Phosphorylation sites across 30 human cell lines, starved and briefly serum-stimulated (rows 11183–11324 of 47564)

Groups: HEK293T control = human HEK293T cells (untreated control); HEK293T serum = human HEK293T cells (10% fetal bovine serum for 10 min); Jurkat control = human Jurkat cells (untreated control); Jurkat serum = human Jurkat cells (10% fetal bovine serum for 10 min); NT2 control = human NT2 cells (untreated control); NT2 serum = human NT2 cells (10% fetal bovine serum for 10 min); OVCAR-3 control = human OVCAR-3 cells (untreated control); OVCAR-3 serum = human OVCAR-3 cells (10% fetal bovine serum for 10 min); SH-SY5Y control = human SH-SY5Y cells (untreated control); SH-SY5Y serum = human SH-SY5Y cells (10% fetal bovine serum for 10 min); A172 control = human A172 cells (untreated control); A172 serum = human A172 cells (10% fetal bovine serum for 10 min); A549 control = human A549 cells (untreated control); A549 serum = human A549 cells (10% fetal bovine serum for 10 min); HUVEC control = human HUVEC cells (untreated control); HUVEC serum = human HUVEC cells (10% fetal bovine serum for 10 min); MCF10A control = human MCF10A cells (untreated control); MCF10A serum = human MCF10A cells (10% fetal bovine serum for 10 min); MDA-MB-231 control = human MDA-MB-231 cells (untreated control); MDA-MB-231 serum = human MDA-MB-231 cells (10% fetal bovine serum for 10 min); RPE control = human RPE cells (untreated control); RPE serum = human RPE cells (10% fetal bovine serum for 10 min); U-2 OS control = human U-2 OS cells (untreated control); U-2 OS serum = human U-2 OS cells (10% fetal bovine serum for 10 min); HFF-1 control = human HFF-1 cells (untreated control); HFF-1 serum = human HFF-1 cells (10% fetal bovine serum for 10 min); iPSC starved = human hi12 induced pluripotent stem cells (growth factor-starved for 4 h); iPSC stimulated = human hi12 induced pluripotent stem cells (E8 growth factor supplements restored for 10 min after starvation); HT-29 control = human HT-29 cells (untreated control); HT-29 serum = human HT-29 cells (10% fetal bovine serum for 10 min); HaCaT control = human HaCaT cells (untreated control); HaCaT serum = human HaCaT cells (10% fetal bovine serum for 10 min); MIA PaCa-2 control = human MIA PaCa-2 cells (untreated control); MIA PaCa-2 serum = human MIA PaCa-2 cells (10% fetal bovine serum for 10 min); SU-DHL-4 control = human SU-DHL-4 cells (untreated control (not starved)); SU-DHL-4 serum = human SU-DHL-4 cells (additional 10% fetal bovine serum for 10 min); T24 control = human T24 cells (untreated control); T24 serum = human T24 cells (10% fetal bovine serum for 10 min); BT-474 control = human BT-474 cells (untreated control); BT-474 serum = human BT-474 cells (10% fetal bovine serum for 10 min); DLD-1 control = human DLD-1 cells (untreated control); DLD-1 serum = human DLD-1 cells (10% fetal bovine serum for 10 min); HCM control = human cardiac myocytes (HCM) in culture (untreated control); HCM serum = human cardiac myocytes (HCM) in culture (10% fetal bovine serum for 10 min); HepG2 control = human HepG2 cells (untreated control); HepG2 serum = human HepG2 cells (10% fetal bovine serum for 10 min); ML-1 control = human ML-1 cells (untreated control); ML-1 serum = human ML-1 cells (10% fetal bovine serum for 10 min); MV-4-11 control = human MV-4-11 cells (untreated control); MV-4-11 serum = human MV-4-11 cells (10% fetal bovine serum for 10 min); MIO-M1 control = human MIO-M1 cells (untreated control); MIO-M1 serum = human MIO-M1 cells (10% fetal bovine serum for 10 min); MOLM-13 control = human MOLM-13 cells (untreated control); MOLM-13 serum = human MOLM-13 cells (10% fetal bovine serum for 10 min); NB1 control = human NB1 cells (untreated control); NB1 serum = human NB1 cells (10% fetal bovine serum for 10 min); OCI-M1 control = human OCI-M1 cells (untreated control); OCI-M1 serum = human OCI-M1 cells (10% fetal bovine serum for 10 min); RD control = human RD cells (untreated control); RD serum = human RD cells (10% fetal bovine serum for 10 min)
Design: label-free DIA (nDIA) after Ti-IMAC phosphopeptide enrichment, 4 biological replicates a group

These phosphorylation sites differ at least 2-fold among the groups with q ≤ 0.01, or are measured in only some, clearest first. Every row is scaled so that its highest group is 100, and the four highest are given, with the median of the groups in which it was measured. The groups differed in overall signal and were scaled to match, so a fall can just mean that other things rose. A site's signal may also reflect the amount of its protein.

symbol	site	protein id	protein	levels
ABLIM3	T543	O94929	Actin-binding LIM protein 3	HFF-1 control (100), HUVEC control (91), HUVEC serum (68), HFF-1 serum (36), median of 22 (1)
TLK2	T78	Q86UE8	Serine/threonine-protein kinase tousled-like 2	HEK293T control (100), HEK293T serum (62), iPSC starved (55), OCI-M1 control (46), median of 48 (21)
ZSWIM8	S48	A7E2V4	Zinc finger SWIM domain-containing protein 8	ML-1 serum (100), MCF10A control (97), ML-1 control (91), SU-DHL-4 serum (75), median of 48 (8)
NFATC2IP	S369	Q8NCF5	NFATC2-interacting protein	HEK293T control (100), HEK293T serum (95), HaCaT serum (92), HaCaT control (84), median of 60 (44)
EEF1A1	Y86	P68104	Elongation factor 1-alpha 1	OCI-M1 serum (100), OCI-M1 control (97), Jurkat control (68), Jurkat serum (64), median of 20 (5)
AKAP12	S1512	Q02952	A-kinase anchor protein 12	HCM serum (100), HCM control (29), RPE serum (14), HFF-1 serum (14), median of 28 (2)
WDR47	S344	O94967	WD repeat-containing protein 47	NB1 control (100), NB1 serum (98), RPE control (83), HUVEC control (76), median of 26 (29)
BCR	T385	P11274	Breakpoint cluster region protein	HUVEC control (100), HUVEC serum (98), T24 control (55), HFF-1 control (40), median of 24 (4)
FAM76B	S338	Q5HYJ3	Protein FAM76B	NT2 control (100), HaCaT serum (80), SH-SY5Y serum (70), HEK293T control (66), median of 28 (10)
HGSNAT	S245	Q68CP4	Heparan-alpha-glucosaminide N-acetyltransferase	MIO-M1 serum (100), A172 serum (51), A172 control (39), NB1 serum (37), median of 36 (4)
LRFN4	S585	Q6PJG9	Leucine-rich repeat and fibronectin type-III domain-containing protein 4	MCF10A control (100), MV-4-11 control (100), MOLM-13 control (73), MV-4-11 serum (72), median of 32 (12)
ACIN1	S125	Q9UKV3	Apoptotic chromatin condensation inducer in the nucleus	ML-1 serum (100), MCF10A serum (75), A549 control (62), A549 serum (61), median of 38 (18)
ARID2	S635	Q68CP9	AT-rich interactive domain-containing protein 2	RPE serum (100), A549 serum (99), MV-4-11 serum (84), HaCaT serum (78), median of 60 (31)
EFS	S319	O43281	Embryonal Fyn-associated substrate	SH-SY5Y serum (100), SH-SY5Y control (99), MIO-M1 control (35), NT2 control (15), median of 18 (7)
CAPZB	S182	P47756	F-actin-capping protein subunit beta	HFF-1 control (100), HFF-1 serum (83), SU-DHL-4 control (38), NT2 control (33), median of 28 (13)
NUP153	S297	P49790	Nuclear pore complex protein Nup153	HEK293T control (100), HEK293T serum (79), NT2 control (76), OCI-M1 control (59), median of 52 (13)
KAZN	S367	Q674X7	Kazrin	HepG2 control (100), BT-474 control (86), HepG2 serum (81), BT-474 serum (78), median of 34 (10)
TMEM51	Y161	Q9NW97	Transmembrane protein 51	OCI-M1 serum (100), OCI-M1 control (89), HepG2 control (85), RD serum (84), median of 38 (9)
SBF2	S1214	Q86WG5	Myotubularin-related protein 13	HCM control (100), HUVEC control (73), HCM serum (67), SH-SY5Y serum (62), median of 32 (19)
DBF4	S103	Q9UBU7	Protein DBF4 homolog A	iPSC starved (100), NT2 control (98), iPSC stimulated (94), BT-474 control (72), median of 52 (19)
KATNIP	S660	O60303	Katanin-interacting protein	HCM control (100), MIO-M1 serum (80), HCM serum (72), A549 serum (64), median of 58 (24)
PHLDB1	T998	Q86UU1	Pleckstrin homology-like domain family B member 1	HFF-1 control (100), HCM serum (59), HUVEC serum (47), HCM control (44), median of 28 (7)
CCDC71	S97	Q8IV32	Coiled-coil domain-containing protein 71	NT2 control (100), NT2 serum (90), SH-SY5Y serum (82), OVCAR-3 serum (82), median of 56 (18)
WTAP	S306	Q15007	Pre-mRNA-splicing regulator WTAP	SU-DHL-4 serum (100), SU-DHL-4 control (81), T24 serum (65), MIA PaCa-2 serum (59), median of 60 (10)
AFAP1	S664	Q8N556	Actin filament-associated protein 1	OVCAR-3 control (100), OVCAR-3 serum (68), RPE control (57), HUVEC control (46), median of 24 (8)
RALGPS2	S329	Q86X27	Ras-specific guanine nucleotide-releasing factor RalGPS2	HFF-1 control (100), HFF-1 serum (80), SU-DHL-4 control (73), SU-DHL-4 serum (69), median of 52 (20)
EPB41L1	S378	Q9H4G0	Band 4.1-like protein 1	HT-29 serum (100), HT-29 control (95), HaCaT control (53), HaCaT serum (41), median of 36 (3)
EVL	S349	Q9UI08	Ena/VASP-like protein	Jurkat control (100), Jurkat serum (70), SU-DHL-4 serum (32), SU-DHL-4 control (30), median of 20 (2)
KIF18B	S662	Q86Y91	Kinesin-like protein KIF18B	MDA-MB-231 serum (100), MIO-M1 serum (94), SU-DHL-4 serum (63), SU-DHL-4 control (54), median of 54 (10)
TET2	S99	Q6N021	Methylcytosine dioxygenase TET2	NB1 serum (100), NB1 control (78), MOLM-13 control (68), U-2 OS control (68), median of 58 (15)
HIPK3	S1175	Q9H422	Homeodomain-interacting protein kinase 3	OVCAR-3 control (100), HT-29 control (90), OVCAR-3 serum (89), HepG2 serum (83), median of 42 (25)
LSP1	S177	P33241	Lymphocyte-specific protein 1	SU-DHL-4 control (100), SU-DHL-4 serum (86), MV-4-11 control (<1), MV-4-11 serum (<1), median of 8 (<1)
MRTFA	T305	Q969V6	Myocardin-related transcription factor A	ML-1 serum (100), U-2 OS serum (97), U-2 OS control (83), ML-1 control (73), median of 54 (21)
UTRN	S881	P46939	Utrophin	HepG2 control (100), HepG2 serum (89), HCM control (16), HCM serum (12), median of 30 (5)
NSFL1C	S102	Q9UNZ2	NSFL1 cofactor p47	T24 control (100), HaCaT serum (63), T24 serum (56), MCF10A serum (54), median of 28 (11)
AKAP12	T1760	Q02952	A-kinase anchor protein 12	HCM serum (100), HCM control (83), HUVEC control (75), HUVEC serum (71), median of 38 (13)
ELF4	S188	Q99607	ETS-related transcription factor Elf-4	MV-4-11 serum (100), MV-4-11 control (99), HaCaT control (88), HaCaT serum (79), median of 60 (40)
DOCK7	S1432	Q96N67	Dedicator of cytokinesis protein 7	HFF-1 serum (100), HFF-1 control (79), RPE serum (71), HCM serum (70), median of 60 (20)
CDCA5	S107	Q96FF9	Sororin	BT-474 serum (100), SH-SY5Y serum (73), BT-474 control (66), U-2 OS serum (64), median of 36 (26)
DNTTIP2	S434	Q5QJE6	Deoxynucleotidyltransferase terminal-interacting protein 2	OCI-M1 serum (100), OCI-M1 control (96), MOLM-13 serum (84), MOLM-13 control (76), median of 56 (32)
HUWE1	T2554	Q7Z6Z7	E3 ubiquitin-protein ligase HUWE1	HCM serum (100), MIO-M1 serum (78), HFF-1 serum (46), ML-1 serum (35), median of 48 (5)
FRMD8	S446	Q9BZ67	FERM domain-containing protein 8	HCM control (100), HCM serum (98), BT-474 control (77), MIO-M1 serum (63), median of 46 (21)
MIA2	S1204	Q96PC5	Melanoma inhibitory activity protein 2	HepG2 serum (100), HepG2 control (94), A549 serum (63), A549 control (41), median of 58 (10)
NOPCHAP1	S15	Q8N5I9	NOP protein chaperone 1	Jurkat serum (100), Jurkat control (86), NT2 control (55), HEK293T control (47), median of 30 (15)
HNRNPA2B1	T4	P22626	Heterogeneous nuclear ribonucleoproteins A2/B1	SU-DHL-4 control (100), MOLM-13 serum (84), MIA PaCa-2 serum (77), MOLM-13 control (74), median of 46 (47)
EHMT2	T555	Q96KQ7	Histone-lysine N-methyltransferase EHMT2	HepG2 serum (100), HepG2 control (93), SH-SY5Y control (63), SH-SY5Y serum (52), median of 34 (22)
DENND1A	S656	Q8TEH3	DENN domain-containing protein 1A	BT-474 serum (100), BT-474 control (95), HepG2 serum (64), MDA-MB-231 serum (54), median of 60 (17)
TP53BP1	S518	Q12888	TP53-binding protein 1	T24 serum (100), T24 control (86), HCM serum (60), MV-4-11 control (48), median of 16 (13)
MECOM	S726	Q03112	Histone-lysine N-methyltransferase MECOM	T24 serum (100), HT-29 serum (85), T24 control (81), HT-29 control (65), median of 28 (8)
ALPK2	S1078	Q86TB3	Alpha-protein kinase 2	HFF-1 serum (100), A172 serum (81), MIO-M1 serum (50), A172 control (43), median of 16 (9)
DMXL1	S574	Q9Y485	DmX-like protein 1	MIO-M1 serum (100), HCM serum (88), HUVEC serum (73), RPE serum (69), median of 60 (22)
H1-3	T18	P16402	Histone H1.3	T24 control (100), BT-474 control (56), HT-29 control (50), BT-474 serum (50), median of 54 (21)
QARS1	S70	P47897	Glutamine--tRNA ligase	MCF10A control (100), ML-1 control (95), ML-1 serum (93), MCF10A serum (88), median of 50 (8)
OTUD3	S43	Q5T2D3	OTU domain-containing protein 3	SU-DHL-4 serum (100), HEK293T serum (92), U-2 OS serum (87), MV-4-11 control (86), median of 36 (26)
NHSL3	S929	Q9P206	NHS-like protein 3	HaCaT serum (100), HaCaT control (91), HT-29 serum (90), HT-29 control (87), median of 52 (14)
GPR161	S517	Q8N6U8	G-protein coupled receptor 161	RPE serum (100), RPE control (99), HFF-1 serum (87), HFF-1 control (60), median of 36 (16)
MYO5A	S1652	Q9Y4I1	Unconventional myosin-Va	HUVEC serum (100), HUVEC control (77), HCM serum (77), HFF-1 serum (69), median of 58 (15)
CHERP	S186	Q8IWX8	Calcium homeostasis endoplasmic reticulum protein	SU-DHL-4 control (100), SU-DHL-4 serum (86), HepG2 serum (68), HepG2 control (52), median of 60 (8)
TSC2	S1383	P49815	Tuberin	SH-SY5Y serum (100), SH-SY5Y control (77), OVCAR-3 control (68), HFF-1 control (65), median of 42 (27)
ANKRD63	S193	C9JTQ0	Ankyrin repeat domain-containing protein 63	NB1 control (100), NB1 serum (75), HEK293T control (65), HEK293T serum (56), median of 30 (6)
ZC3H13	S943	Q5T200	Zinc finger CCCH domain-containing protein 13	SU-DHL-4 serum (100), OCI-M1 control (86), SH-SY5Y serum (86), SU-DHL-4 control (78), median of 60 (31)
RBMS2	S285	Q15434	RNA-binding motif, single-stranded-interacting protein 2	HUVEC control (100), HUVEC serum (77), MDA-MB-231 serum (74), MDA-MB-231 control (72), median of 36 (27)
ASAP1	S738	Q9ULH1	Arf-GAP with SH3 domain, ANK repeat and PH domain-containing protein 1	HUVEC control (100), HUVEC serum (92), HFF-1 control (91), HFF-1 serum (85), median of 58 (15)
SOS1	S1082	Q07889	Son of sevenless homolog 1	OCI-M1 control (100), OCI-M1 serum (98), HepG2 serum (53), HepG2 control (41), median of 60 (7)
TMEM263	S77	Q8WUH6	Transmembrane protein 263	HFF-1 serum (100), RPE serum (36), MIO-M1 serum (29), ML-1 serum (29), median of 22 (4)
KMT2A	S1837	Q03164	Histone-lysine N-methyltransferase 2A	SH-SY5Y serum (100), MDA-MB-231 serum (99), NB1 serum (98), MDA-MB-231 control (95), median of 60 (52)
SDCBP	S88	O00560	Syntenin-1	HUVEC control (100), HUVEC serum (76), HCM serum (68), HCM control (44), median of 34 (12)
SLC20A2	S256	Q08357	Sodium-dependent phosphate transporter 2	MCF10A control (100), HepG2 control (68), HepG2 serum (67), HaCaT control (63), median of 60 (18)
FAM83B	S869	Q5T0W9	Protein FAM83B	HaCaT control (100), HT-29 serum (65), HT-29 control (57), MCF10A control (34), median of 18 (11)
SEC61B	S13	P60468	Protein transport protein Sec61 subunit beta	HCM control (100), HepG2 control (98), HCM serum (94), HepG2 serum (82), median of 54 (26)
THAP7	S162	Q9BT49	THAP domain-containing protein 7	OCI-M1 serum (100), OCI-M1 control (98), Jurkat serum (59), MV-4-11 serum (58), median of 36 (25)
ADD3	S42	Q9UEY8	Gamma-adducin	OVCAR-3 control (100), OVCAR-3 serum (93), RD serum (79), RD control (71), median of 56 (17)
MAP3K1	T285	Q13233	Mitogen-activated protein kinase kinase kinase 1	SU-DHL-4 serum (100), DLD-1 control (79), NT2 control (77), SH-SY5Y control (76), median of 50 (32)
PPP2R5E	T7	Q16537	Serine/threonine-protein phosphatase 2A 56 kDa regulatory subunit epsilon isoform	RPE serum (100), HUVEC serum (93), T24 control (91), HFF-1 serum (91), median of 58 (38)
NBN	T337	O60934	Nibrin	MV-4-11 control (100), MV-4-11 serum (81), T24 control (66), SU-DHL-4 control (59), median of 36 (21)
EML4	S61	Q9HC35	Echinoderm microtubule-associated protein-like 4	RD serum (100), RD control (89), HepG2 control (75), HepG2 serum (71), median of 36 (9)
LEMD2	S5	Q8NC56	LEM domain-containing protein 2	HepG2 control (100), HepG2 serum (81), MIO-M1 control (61), Jurkat control (60), median of 60 (19)
LARP1	S868	Q6PKG0	La-related protein 1	ML-1 control (100), OCI-M1 control (90), HEK293T control (65), RD serum (60), median of 52 (17)
PRKCSH	S126	P14314	Glucosidase 2 subunit beta	HepG2 serum (100), T24 control (53), HepG2 control (50), T24 serum (47), median of 22 (8)
PTPN14	S538	Q15678	Tyrosine-protein phosphatase non-receptor type 14	A172 control (100), A172 serum (83), HUVEC serum (61), HUVEC control (58), median of 46 (15)
TOR1AIP1	T286	Q5JTV8	Torsin-1A-interacting protein 1	HaCaT serum (100), HaCaT control (85), T24 control (72), NB1 serum (69), median of 60 (33)
MTX1	S43	Q13505	Metaxin-1	HT-29 serum (100), HT-29 control (94), ML-1 control (68), Jurkat control (66), median of 56 (11)
TBC1D9B	S442	Q66K14	TBC1 domain family member 9B	MCF10A control (100), MCF10A serum (80), MIO-M1 serum (67), HFF-1 serum (62), median of 60 (13)
DPF2	S244	Q92785	Zinc finger protein ubi-d4	U-2 OS serum (100), NT2 serum (66), SH-SY5Y serum (59), U-2 OS control (58), median of 56 (17)
BAZ2B	T544	Q9UIF8	Bromodomain adjacent to zinc finger domain protein 2B	MV-4-11 serum (100), MV-4-11 control (99), HT-29 control (81), HT-29 serum (73), median of 56 (24)
DAXX	S618	Q9UER7	Death domain-associated protein 6	SU-DHL-4 serum (100), SU-DHL-4 control (72), iPSC stimulated (57), iPSC starved (50), median of 52 (14)
PTPN13	S502	Q12923	Tyrosine-protein phosphatase non-receptor type 13	HFF-1 control (100), HEK293T control (72), HFF-1 serum (71), HEK293T serum (51), median of 38 (8)
SORBS1	S665	Q9BX66	Sorbin and SH3 domain-containing protein 1	iPSC starved (100), iPSC stimulated (99), HepG2 control (71), HepG2 serum (65), median of 32 (11)
KMT2B	T713	Q9UMN6	Histone-lysine N-methyltransferase 2B	NT2 control (100), iPSC stimulated (96), OVCAR-3 control (91), NT2 serum (88), median of 40 (54)
HS1BP3	S249	Q53T59	HCLS1-binding protein 3	HUVEC control (100), HUVEC serum (100), NB1 serum (78), NB1 control (74), median of 44 (15)
DCP1A	T531	Q9NPI6	mRNA-decapping enzyme 1A	HUVEC serum (100), HUVEC control (89), DLD-1 control (88), MDA-MB-231 control (82), median of 48 (27)
MAP7D3	S461	Q8IWC1	MAP7 domain-containing protein 3	MDA-MB-231 control (100), MDA-MB-231 serum (72), HEK293T control (60), HEK293T serum (37), median of 54 (11)
COBL	S815	O75128	Protein cordon-bleu	BT-474 serum (100), RD serum (79), iPSC starved (76), RD control (74), median of 26 (21)
RCC1	S104	P18754	Regulator of chromosome condensation	MIA PaCa-2 serum (100), SU-DHL-4 serum (100), SU-DHL-4 control (83), MIA PaCa-2 control (61), median of 36 (26)
CAPZB	T186	P47756	F-actin-capping protein subunit beta	HFF-1 control (100), HCM control (93), HFF-1 serum (92), HCM serum (86), median of 42 (10)
RFX7	S379	Q2KHR2	DNA-binding protein RFX7	NT2 control (100), NB1 serum (87), NT2 serum (84), Jurkat control (79), median of 58 (19)
COG4	S6	Q9H9E3	Conserved oligomeric Golgi complex subunit 4	HaCaT control (100), HaCaT serum (87), SU-DHL-4 control (72), HT-29 serum (60), median of 60 (7)
EP400	S717	Q96L91	E1A-binding protein p400	SH-SY5Y control (100), BT-474 control (88), SH-SY5Y serum (83), iPSC starved (74), median of 60 (26)
RNF113A	S6	O15541	E3 ubiquitin-protein ligase RNF113A	T24 serum (100), HaCaT serum (72), T24 control (62), Jurkat control (52), median of 34 (6)
RAB14	S195	P61106	Ras-related protein Rab-14	HFF-1 serum (100), SU-DHL-4 serum (48), HCM serum (48), SU-DHL-4 control (44), median of 44 (5)
LSP1	T175	P33241	Lymphocyte-specific protein 1	SU-DHL-4 control (100), SU-DHL-4 serum (86), MV-4-11 control (<1), MV-4-11 serum (<1), median of 8 (<1)
RCSD1	S127	Q6JBY9	CapZ-interacting protein	MV-4-11 serum (100), MV-4-11 control (78), MOLM-13 control (42), MOLM-13 serum (41), median of 12 (18)
MTDH	S298	Q86UE4	Protein LYRIC	MCF10A serum (100), HCM serum (78), HUVEC serum (32), T24 serum (31), median of 60 (11)
SDCBP	Y46	O00560	Syntenin-1	DLD-1 control (100), OCI-M1 serum (83), DLD-1 serum (80), HCM control (77), median of 40 (16)
PRR14L	S582	Q5THK1	Protein PRR14L	NB1 control (100), NB1 serum (96), iPSC stimulated (81), HEK293T serum (74), median of 56 (28)
SHB	S388	Q15464	SH2 domain-containing adapter protein B	RPE control (100), RPE serum (69), HCM control (60), HCM serum (51), median of 58 (13)
WEE1	T173	P30291	Wee1-like protein kinase	NT2 control (100), NT2 serum (66), OVCAR-3 control (63), iPSC starved (59), median of 56 (18)
SEPTIN10	S434	Q9P0V9	Septin-10	RPE serum (100), HCM serum (92), MIO-M1 serum (69), HFF-1 serum (68), median of 40 (12)
PSIP1	S434	O75475	PC4 and SFRS1-interacting protein	U-2 OS control (100), U-2 OS serum (94), iPSC starved (19), iPSC stimulated (17), median of 22 (2)
UBE4B	S65	O95155	Ubiquitin conjugation factor E4 B	OVCAR-3 control (100), NT2 control (81), iPSC stimulated (80), OVCAR-3 serum (80), median of 52 (39)
MKI67	S2299	P46013	Proliferation marker protein Ki-67	OVCAR-3 control (100), HaCaT serum (97), T24 control (91), DLD-1 serum (88), median of 56 (31)
KIF3A	S687	Q9Y496	Kinesin-like protein KIF3A	ML-1 serum (100), MCF10A serum (88), MIO-M1 serum (86), OVCAR-3 control (62), median of 60 (12)
BUB1	T452	O43683	Mitotic checkpoint serine/threonine-protein kinase BUB1	BT-474 control (100), iPSC starved (79), BT-474 serum (75), MIO-M1 control (73), median of 48 (27)
PHLDB1	S381	Q86UU1	Pleckstrin homology-like domain family B member 1	HFF-1 control (100), RPE control (73), HFF-1 serum (71), HUVEC control (63), median of 54 (14)
KLF12	S202	Q9Y4X4	Krueppel-like factor 12	SH-SY5Y control (100), RPE control (96), SH-SY5Y serum (94), SU-DHL-4 control (90), median of 54 (37)
H4C1	Y89	P62805	Histone H4	BT-474 control (100), BT-474 serum (92), HT-29 control (80), HepG2 serum (74), median of 44 (27)
THRAP3	S377	Q9Y2W1	Thyroid hormone receptor-associated protein 3	HCM serum (100), SU-DHL-4 control (71), HepG2 control (62), SU-DHL-4 serum (48), median of 56 (10)
GEMIN5	S778	Q8TEQ6	Gem-associated protein 5	OCI-M1 serum (100), U-2 OS serum (94), OCI-M1 control (83), MOLM-13 serum (81), median of 52 (17)
BCL9L	S1004	Q86UU0	B-cell CLL/lymphoma 9-like protein	DLD-1 serum (100), HFF-1 control (95), U-2 OS serum (90), HFF-1 serum (86), median of 56 (40)
CRMP1	S518	Q14194	Dihydropyrimidinase-related protein 1	NB1 control (100), NB1 serum (90), SH-SY5Y control (69), SH-SY5Y serum (56), median of 16 (12)
ADD2	S713	P35612	Beta-adducin	HFF-1 control (100), HCM control (100), HFF-1 serum (93), HCM serum (82), median of 60 (22)
SOX15	S37	O60248	Transcription factor SOX-15	HaCaT serum (100), HaCaT control (99), MCF10A control (39), MCF10A serum (31), median of 14 (11)
PARD3B	S364	Q8TEW8	Partitioning defective 3 homolog B	HFF-1 control (100), HFF-1 serum (93), RPE control (30), A172 serum (14), median of 38 (3)
AHCYL2	S107	Q96HN2	Adenosylhomocysteinase 3	RD serum (100), RD control (77), Jurkat control (36), Jurkat serum (35), median of 38 (5)
SHROOM2	S1297	Q13796	Protein Shroom2	NT2 serum (100), HUVEC control (99), NT2 control (88), BT-474 control (79), median of 34 (9)
TNRC18	S1359	O15417	Trinucleotide repeat-containing gene 18 protein	HFF-1 control (100), HFF-1 serum (92), HepG2 serum (91), HT-29 control (89), median of 60 (50)
USP22	T147	Q9UPT9	Ubiquitin carboxyl-terminal hydrolase 22	NB1 control (100), NB1 serum (97), HCM control (80), SU-DHL-4 control (72), median of 54 (13)
SUZ12	S726	Q15022	Polycomb protein SUZ12	SU-DHL-4 control (100), NB1 serum (98), RD control (94), RD serum (93), median of 48 (27)
HERC1	T2701	Q15751	Probable E3 ubiquitin-protein ligase HERC1	MIO-M1 control (100), HaCaT control (99), HCM control (90), NB1 control (88), median of 60 (31)
KNTC1	S1045	P50748	Kinetochore-associated protein 1	MDA-MB-231 serum (100), MDA-MB-231 control (86), T24 control (63), SU-DHL-4 control (58), median of 60 (28)
MKNK1	S221	Q9BUB5	MAP kinase-interacting serine/threonine-protein kinase 1	MV-4-11 control (100), MOLM-13 serum (98), MV-4-11 serum (95), MOLM-13 control (86), median of 56 (14)
TEX2	S593	Q8IWB9	Testis-expressed protein 2	MCF10A control (100), MCF10A serum (69), HepG2 serum (55), HepG2 control (50), median of 20 (18)
WIPF2	S235	Q8TF74	WAS/WASL-interacting protein family member 2	HepG2 serum (100), DLD-1 serum (93), HepG2 control (84), MIO-M1 control (78), median of 60 (34)
PLS3	S540	P13797	Plastin-3	HCM serum (100), HCM control (100), ML-1 serum (71), ML-1 control (66), median of 38 (15)
DCAF5	S628	Q96JK2	DDB1- and CUL4-associated factor 5	HUVEC serum (100), HUVEC control (88), MCF10A control (84), MCF10A serum (81), median of 42 (26)
BAG4	S7	O95429	BAG family molecular chaperone regulator 4	OVCAR-3 control (100), OVCAR-3 serum (86), ML-1 control (64), NT2 control (61), median of 44 (28)
RREB1	S36	Q92766	Ras-responsive element-binding protein 1	MOLM-13 serum (100), HT-29 serum (70), MOLM-13 control (65), HT-29 control (58), median of 48 (25)
CAPN15	S296	O75808	Calpain-15	HFF-1 serum (100), HCM serum (76), OVCAR-3 control (76), ML-1 serum (74), median of 56 (27)
MYO18A	S72	Q92614	Unconventional myosin-XVIIIa	MIA PaCa-2 control (100), A172 control (68), DLD-1 control (60), A549 control (57), median of 34 (14)
AHNAK	S5293	Q09666	Neuroblast differentiation-associated protein AHNAK	HFF-1 control (100), HFF-1 serum (65), HCM control (55), MIO-M1 control (44), median of 42 (13)
TENT2	S62	Q6PIY7	Poly(A) RNA polymerase GLD2	HepG2 serum (100), OCI-M1 serum (100), OCI-M1 control (91), HepG2 control (90), median of 60 (14)
LBR	T118	Q14739	Delta(14)-sterol reductase LBR	HEK293T serum (100), HEK293T control (78), DLD-1 serum (71), OCI-M1 control (67), median of 52 (21)